**Day and night plasma polar metabolites in lean db/m and diabetic db/db mice**

Plasma was sampled from 10-month-old male db/db mice, which are obese and diabetic because they lack a functional leptin receptor, and from lean db/m controls. Each genotype was sampled at ZT5, in the light or rest phase, and at ZT17, in the dark phase when mice are active and feeding. Polar metabolites were measured by untargeted UPLC-MS/MS.

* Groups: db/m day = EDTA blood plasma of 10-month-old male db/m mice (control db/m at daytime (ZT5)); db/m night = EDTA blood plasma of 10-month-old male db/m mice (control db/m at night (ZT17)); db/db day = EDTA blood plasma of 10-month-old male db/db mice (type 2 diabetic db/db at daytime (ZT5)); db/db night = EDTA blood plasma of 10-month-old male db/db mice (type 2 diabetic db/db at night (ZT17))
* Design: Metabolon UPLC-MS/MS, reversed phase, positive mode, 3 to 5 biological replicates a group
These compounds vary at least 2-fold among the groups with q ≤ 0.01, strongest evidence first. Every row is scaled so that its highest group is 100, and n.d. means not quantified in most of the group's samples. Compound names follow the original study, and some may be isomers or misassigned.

gamma-Glutamyl-epsilon-lysine: db/m day = 100, db/m night = 90, db/db day = 26, db/db night = 11; S-Methylcysteine sulfoxide: db/m day = 13, db/m night = 7, db/db day = 100, db/db night = 80; Formiminoglutamic acid: db/m day = 13, db/m night = 11, db/db day = 100, db/db night = 49; 1-Methylinosine: db/m day = 42, db/m night = 20, db/db day = 100, db/db night = 33; Glycerol 3-phosphate: db/m day = 57, db/m night = 21, db/db day = 100, db/db night = 33; Methionine sulfone: db/m day = 27, db/m night = 29, db/db day = 62, db/db night = 100; 1-Methyl-4-imidazoleacetic acid: db/m day = 33, db/m night = 39, db/db day = 100, db/db night = 57; Choline: db/m day = 86, db/m night = 41, db/db day = 100, db/db night = 60.

gamma-Glutamyl-epsilon-lysine is higher in lean controls at both times than in db/db mice, whereas S-methylcysteine sulfoxide and formiminoglutamic acid peak in db/db plasma.